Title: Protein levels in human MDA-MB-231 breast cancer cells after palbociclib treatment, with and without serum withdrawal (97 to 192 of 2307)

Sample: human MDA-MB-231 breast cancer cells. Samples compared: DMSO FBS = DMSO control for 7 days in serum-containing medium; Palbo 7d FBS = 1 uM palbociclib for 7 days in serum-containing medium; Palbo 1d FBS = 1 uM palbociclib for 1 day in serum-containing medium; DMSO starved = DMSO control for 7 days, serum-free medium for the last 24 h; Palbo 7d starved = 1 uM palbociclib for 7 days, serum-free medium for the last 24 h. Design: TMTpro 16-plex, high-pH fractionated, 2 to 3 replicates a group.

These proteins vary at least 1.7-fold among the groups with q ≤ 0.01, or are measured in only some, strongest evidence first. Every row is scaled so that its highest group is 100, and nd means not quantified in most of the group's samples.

• LDLR [P01130] [DMSO FBS = 30, Palbo 7d FBS = 100, Palbo 1d FBS = 24, DMSO starved = 48, Palbo 7d starved = 52]
• CKAP2L [Q8IYA6] [DMSO FBS = 96, Palbo 7d FBS = 38, Palbo 1d FBS = 22, DMSO starved = 100, Palbo 7d starved = 28]
• SYT1 [P21579] [DMSO FBS = 21, Palbo 7d FBS = 100, Palbo 1d FBS = 19, DMSO starved = 18, Palbo 7d starved = 64]
• RACGAP1 [Q9H0H5] [DMSO FBS = 100, Palbo 7d FBS = 37, Palbo 1d FBS = 28, DMSO starved = 82, Palbo 7d starved = 26]
• H1-4 [P10412] [DMSO FBS = 100, Palbo 7d FBS = 15, Palbo 1d FBS = 69, DMSO starved = 95, Palbo 7d starved = 17]
• PBXIP1 [Q96AQ6] [DMSO FBS = 24, Palbo 7d FBS = 91, Palbo 1d FBS = 24, DMSO starved = 36, Palbo 7d starved = 100]
• CDC6 [Q99741] [DMSO FBS = 100, Palbo 7d FBS = 31, Palbo 1d FBS = 25, DMSO starved = 81, Palbo 7d starved = 26]
• SERPINE2 [P07093] [DMSO FBS = 24, Palbo 7d FBS = 100, Palbo 1d FBS = 20, DMSO starved = 35, Palbo 7d starved = 73]
• TACC3 [Q9Y6A5] [DMSO FBS = 100, Palbo 7d FBS = 35, Palbo 1d FBS = 26, DMSO starved = 69, Palbo 7d starved = 29]
• AURKB [Q96GD4] [DMSO FBS = 100, Palbo 7d FBS = 29, Palbo 1d FBS = 19, DMSO starved = 81, Palbo 7d starved = 25]
• KIFC1 [Q9BW19] [DMSO FBS = 100, Palbo 7d FBS = 33, Palbo 1d FBS = 25, DMSO starved = 90, Palbo 7d starved = 27]
• F3 [P13726] [DMSO FBS = 38, Palbo 7d FBS = 100, Palbo 1d FBS = 41, DMSO starved = 26, Palbo 7d starved = 65]
• NDRG1 [Q92597] [DMSO FBS = 27, Palbo 7d FBS = 100, Palbo 1d FBS = 24, DMSO starved = 32, Palbo 7d starved = 80]
• TMBIM1 [Q969X1] [DMSO FBS = 21, Palbo 7d FBS = 100, Palbo 1d FBS = 25, DMSO starved = 24, Palbo 7d starved = 83]
• ING5 [Q8WYH8] [DMSO FBS = 100, Palbo 7d FBS = 22, Palbo 1d FBS = 60, DMSO starved = 80, Palbo 7d starved = 23]
• SLAMF7 [Q9NQ25] [DMSO FBS = 24, Palbo 7d FBS = 100, Palbo 1d FBS = 21, DMSO starved = 22, Palbo 7d starved = 56]
• SPC25 [Q9HBM1] [DMSO FBS = 96, Palbo 7d FBS = 27, Palbo 1d FBS = 52, DMSO starved = 100, Palbo 7d starved = 28]
• PWWP2A [Q96N64] [DMSO FBS = 100, Palbo 7d FBS = 27, Palbo 1d FBS = 69, DMSO starved = 83, Palbo 7d starved = 26]
• KIF2C [Q99661] [DMSO FBS = 100, Palbo 7d FBS = 29, Palbo 1d FBS = 29, DMSO starved = 75, Palbo 7d starved = 27]
• SRSF8 [Q9BRL6] [DMSO FBS = 96, Palbo 7d FBS = 23, Palbo 1d FBS = 96, DMSO starved = 100, Palbo 7d starved = 23]
• NTN4 [Q9HB63] [DMSO FBS = 25, Palbo 7d FBS = 100, Palbo 1d FBS = 22, DMSO starved = 29, Palbo 7d starved = 82]
• APOBEC3B [Q9UH17] [DMSO FBS = 73, Palbo 7d FBS = 26, Palbo 1d FBS = 43, DMSO starved = 100, Palbo 7d starved = 24]
• RBBP8 [Q99708] [DMSO FBS = 100, Palbo 7d FBS = 24, Palbo 1d FBS = 31, DMSO starved = 80, Palbo 7d starved = 23]
• LPIN1 [Q14693] [DMSO FBS = 27, Palbo 7d FBS = 96, Palbo 1d FBS = 35, DMSO starved = 39, Palbo 7d starved = 100]
• FOLR1 [P15328] [DMSO FBS = 23, Palbo 7d FBS = 95, Palbo 1d FBS = 22, DMSO starved = 26, Palbo 7d starved = 100]
• SKP2 [Q13309] [DMSO FBS = 100, Palbo 7d FBS = 25, Palbo 1d FBS = 31, DMSO starved = 66, Palbo 7d starved = 26]
• NSD2 [O96028] [DMSO FBS = 100, Palbo 7d FBS = 29, Palbo 1d FBS = 50, DMSO starved = 85, Palbo 7d starved = 27]
• CDCA5 [Q96FF9] [DMSO FBS = 100, Palbo 7d FBS = 32, Palbo 1d FBS = 25, DMSO starved = 89, Palbo 7d starved = 28]
• HASPIN [Q8TF76] [DMSO FBS = 100, Palbo 7d FBS = 23, Palbo 1d FBS = 41, DMSO starved = 85, Palbo 7d starved = 28]
• CENPF [P49454] [DMSO FBS = 100, Palbo 7d FBS = 36, Palbo 1d FBS = 27, DMSO starved = 82, Palbo 7d starved = 28]
• ZNF22 [P17026] [DMSO FBS = 100, Palbo 7d FBS = 28, Palbo 1d FBS = 81, DMSO starved = 96, Palbo 7d starved = 29]
• ECT2 [Q9H8V3] [DMSO FBS = 100, Palbo 7d FBS = 30, Palbo 1d FBS = 27, DMSO starved = 75, Palbo 7d starved = 26]
• PLOD2 [O00469] [DMSO FBS = 29, Palbo 7d FBS = 100, Palbo 1d FBS = 33, DMSO starved = 28, Palbo 7d starved = 87]
• CALCOCO1 [Q9P1Z2] [DMSO FBS = 26, Palbo 7d FBS = 100, Palbo 1d FBS = 33, DMSO starved = 30, Palbo 7d starved = 85]
• LGALS9C [Q6DKI2] [DMSO FBS = 29, Palbo 7d FBS = 100, Palbo 1d FBS = 19, DMSO starved = 32, Palbo 7d starved = 90]
• SARDH [Q9UL12] [DMSO FBS = 23, Palbo 7d FBS = 93, Palbo 1d FBS = 27, DMSO starved = 32, Palbo 7d starved = 100]
• DDX21 [Q9NR30] [DMSO FBS = 100, Palbo 7d FBS = 27, Palbo 1d FBS = 92, DMSO starved = 67, Palbo 7d starved = 25]
• OSMR [Q99650] [DMSO FBS = 30, Palbo 7d FBS = 100, Palbo 1d FBS = 27, DMSO starved = 32, Palbo 7d starved = 59]
• IFNGR1 [P15260] [DMSO FBS = 28, Palbo 7d FBS = 100, Palbo 1d FBS = 23, DMSO starved = 25, Palbo 7d starved = 58]
• SPC24 [Q8NBT2] [DMSO FBS = 100, Palbo 7d FBS = 26, Palbo 1d FBS = 53, DMSO starved = 99, Palbo 7d starved = 27]
• OPTN [Q96CV9] [DMSO FBS = 28, Palbo 7d FBS = 100, Palbo 1d FBS = 31, DMSO starved = 34, Palbo 7d starved = 97]
• CST1 [P01037] [DMSO FBS = 27, Palbo 7d FBS = 100, Palbo 1d FBS = 23, DMSO starved = 33, Palbo 7d starved = 99]
• TMPO [P42166] [DMSO FBS = 100, Palbo 7d FBS = 24, Palbo 1d FBS = 62, DMSO starved = 94, Palbo 7d starved = 26]
• UBE2C [O00762] [DMSO FBS = 100, Palbo 7d FBS = 29, Palbo 1d FBS = 26, DMSO starved = 74, Palbo 7d starved = 27]
• CENPU [Q71F23] [DMSO FBS = 100, Palbo 7d FBS = 26, Palbo 1d FBS = 33, DMSO starved = 91, Palbo 7d starved = 24]
• TEAD4 [Q15561] [DMSO FBS = 100, Palbo 7d FBS = 25, Palbo 1d FBS = 77, DMSO starved = 64, Palbo 7d starved = 22]
• WDHD1 [O75717] [DMSO FBS = 100, Palbo 7d FBS = 30, Palbo 1d FBS = 48, DMSO starved = 83, Palbo 7d starved = 28]
• KIF20A [O95235] [DMSO FBS = 100, Palbo 7d FBS = 34, Palbo 1d FBS = 26, DMSO starved = 85, Palbo 7d starved = 34]
• CCNB2 [O95067] [DMSO FBS = 100, Palbo 7d FBS = 34, Palbo 1d FBS = 29, DMSO starved = 78, Palbo 7d starved = 28]
• CTSS [P25774] [DMSO FBS = 28, Palbo 7d FBS = 86, Palbo 1d FBS = 28, DMSO starved = 31, Palbo 7d starved = 100]
• CDA [P32320] [DMSO FBS = 28, Palbo 7d FBS = 87, Palbo 1d FBS = 36, DMSO starved = 35, Palbo 7d starved = 100]
• DENND5A [Q6IQ26] [DMSO FBS = 12, Palbo 7d FBS = 84, Palbo 1d FBS = 9, DMSO starved = 16, Palbo 7d starved = 100]
• EZH2 [Q15910] [DMSO FBS = 100, Palbo 7d FBS = 29, Palbo 1d FBS = 54, DMSO starved = 89, Palbo 7d starved = 27]
• RIF1 [Q5UIP0] [DMSO FBS = 100, Palbo 7d FBS = 34, Palbo 1d FBS = 59, DMSO starved = 87, Palbo 7d starved = 29]
• ITM2C [Q9NQX7] [DMSO FBS = 33, Palbo 7d FBS = 100, Palbo 1d FBS = 23, DMSO starved = 38, Palbo 7d starved = 56]
• H2BC14 [Q99879] [DMSO FBS = 100, Palbo 7d FBS = 24, Palbo 1d FBS = 61, DMSO starved = 95, Palbo 7d starved = 24]
• SERINC3 [Q13530] [DMSO FBS = 30, Palbo 7d FBS = 100, Palbo 1d FBS = 27, DMSO starved = 34, Palbo 7d starved = 63]
• FAM111B [Q6SJ93] [DMSO FBS = 100, Palbo 7d FBS = 28, Palbo 1d FBS = 28, DMSO starved = 87, Palbo 7d starved = 28]
• ATL1 [Q8WXF7] [DMSO FBS = 30, Palbo 7d FBS = 100, Palbo 1d FBS = 30, DMSO starved = 34, Palbo 7d starved = 93]
• UCK2 [Q9BZX2] [DMSO FBS = 100, Palbo 7d FBS = 24, Palbo 1d FBS = 74, DMSO starved = 59, Palbo 7d starved = 23]
• DHCR7 [Q9UBM7] [DMSO FBS = 33, Palbo 7d FBS = 100, Palbo 1d FBS = 30, DMSO starved = 38, Palbo 7d starved = 97]
• ACSF2 [Q96CM8] [DMSO FBS = 29, Palbo 7d FBS = 97, Palbo 1d FBS = 34, DMSO starved = 36, Palbo 7d starved = 100]
• SHCBP1 [Q8NEM2] [DMSO FBS = 100, Palbo 7d FBS = 35, Palbo 1d FBS = 30, DMSO starved = 73, Palbo 7d starved = 30]
• H2BC20P [Q6DN03] [DMSO FBS = 97, Palbo 7d FBS = 28, Palbo 1d FBS = 60, DMSO starved = 100, Palbo 7d starved = 29]
• HMGB2 [P26583] [DMSO FBS = 88, Palbo 7d FBS = 19, Palbo 1d FBS = 61, DMSO starved = 100, Palbo 7d starved = 22]
• SERINC1 [Q9NRX5] [DMSO FBS = 30, Palbo 7d FBS = 100, Palbo 1d FBS = 25, DMSO starved = 31, Palbo 7d starved = 62]
• SLC44A2 [Q8IWA5] [DMSO FBS = 30, Palbo 7d FBS = 100, Palbo 1d FBS = 30, DMSO starved = 32, Palbo 7d starved = 93]
• SLC17A5 [Q9NRA2] [DMSO FBS = 28, Palbo 7d FBS = 100, Palbo 1d FBS = 30, DMSO starved = 30, Palbo 7d starved = 93]
• CHEK1 [O14757] [DMSO FBS = 100, Palbo 7d FBS = 31, Palbo 1d FBS = 42, DMSO starved = 83, Palbo 7d starved = 30]
• NDFIP1 [Q9BT67] [DMSO FBS = 31, Palbo 7d FBS = 100, Palbo 1d FBS = 24, DMSO starved = 32, Palbo 7d starved = 51]
• FN1 [P02751] [DMSO FBS = 31, Palbo 7d FBS = 100, Palbo 1d FBS = 28, DMSO starved = 34, Palbo 7d starved = 74]
• HLA-DPB1 [P04440] [DMSO FBS = 34, Palbo 7d FBS = 87, Palbo 1d FBS = 22, DMSO starved = 36, Palbo 7d starved = 100]
• TIMP3 [P35625] [DMSO FBS = 30, Palbo 7d FBS = 100, Palbo 1d FBS = 31, DMSO starved = 37, Palbo 7d starved = 69]
• DLGAP5 [Q15398] [DMSO FBS = 100, Palbo 7d FBS = 32, Palbo 1d FBS = 33, DMSO starved = 78, Palbo 7d starved = 30]
• H4C1 [P62805] [DMSO FBS = 100, Palbo 7d FBS = 25, Palbo 1d FBS = 60, DMSO starved = 89, Palbo 7d starved = 29]
• CCNA2 [P20248] [DMSO FBS = 100, Palbo 7d FBS = 39, Palbo 1d FBS = 26, DMSO starved = 86, Palbo 7d starved = 32]
• SLC2A6 [Q9UGQ3] [DMSO FBS = 28, Palbo 7d FBS = 100, Palbo 1d FBS = 28, DMSO starved = 35, Palbo 7d starved = 90]
• CSF1 [P09603] [DMSO FBS = 29, Palbo 7d FBS = 100, Palbo 1d FBS = 30, DMSO starved = 34, Palbo 7d starved = 69]
• POLD3 [Q15054] [DMSO FBS = 100, Palbo 7d FBS = 31, Palbo 1d FBS = 58, DMSO starved = 98, Palbo 7d starved = 31]
• IFIT3 [O14879] [DMSO FBS = 26, Palbo 7d FBS = 100, Palbo 1d FBS = 32, DMSO starved = 37, Palbo 7d starved = 94]
• IL13RA1 [P78552] [DMSO FBS = 32, Palbo 7d FBS = 100, Palbo 1d FBS = 28, DMSO starved = 34, Palbo 7d starved = 66]
• TGM2 [P21980] [DMSO FBS = 19, Palbo 7d FBS = 88, Palbo 1d FBS = 18, DMSO starved = 21, Palbo 7d starved = 100]
• PLD3 [Q8IV08] [DMSO FBS = 29, Palbo 7d FBS = 100, Palbo 1d FBS = 33, DMSO starved = 34, Palbo 7d starved = 97]
• ATF1 [P18846] [DMSO FBS = 100, Palbo 7d FBS = 29, Palbo 1d FBS = 86, DMSO starved = 89, Palbo 7d starved = 31]
• ABHD12 [Q8N2K0] [DMSO FBS = 35, Palbo 7d FBS = 100, Palbo 1d FBS = 31, DMSO starved = 39, Palbo 7d starved = 92]
• ABCD1 [P33897] [DMSO FBS = 29, Palbo 7d FBS = 88, Palbo 1d FBS = 33, DMSO starved = 37, Palbo 7d starved = 100]
• LIG1 [P18858] [DMSO FBS = 94, Palbo 7d FBS = 30, Palbo 1d FBS = 46, DMSO starved = 100, Palbo 7d starved = 31]
• DTL [Q9NZJ0] [DMSO FBS = 100, Palbo 7d FBS = 34, Palbo 1d FBS = 33, DMSO starved = 90, Palbo 7d starved = 30]
• FOSL1 [P15407] [DMSO FBS = 100, Palbo 7d FBS = 32, Palbo 1d FBS = 64, DMSO starved = 81, Palbo 7d starved = 25]
• LGALS9 [O00182] [DMSO FBS = 34, Palbo 7d FBS = 100, Palbo 1d FBS = 21, DMSO starved = 34, Palbo 7d starved = 92]
• MMP14 [P50281] [DMSO FBS = 32, Palbo 7d FBS = 100, Palbo 1d FBS = 29, DMSO starved = 38, Palbo 7d starved = 60]
• DIMT1 [Q9UNQ2] [DMSO FBS = 100, Palbo 7d FBS = 28, Palbo 1d FBS = 86, DMSO starved = 77, Palbo 7d starved = 29]
• TMEM59 [Q9BXS4] [DMSO FBS = 31, Palbo 7d FBS = 100, Palbo 1d FBS = 27, DMSO starved = 42, Palbo 7d starved = 65]
• GTSE1 [Q9NYZ3] [DMSO FBS = 100, Palbo 7d FBS = 41, Palbo 1d FBS = 29, DMSO starved = 88, Palbo 7d starved = 31]
• CDCA7L [Q96GN5] [DMSO FBS = 100, Palbo 7d FBS = 29, Palbo 1d FBS = 59, DMSO starved = 78, Palbo 7d starved = 33]
• GSTT2B [P0CG30] [DMSO FBS = 31, Palbo 7d FBS = 85, Palbo 1d FBS = 34, DMSO starved = 35, Palbo 7d starved = 100]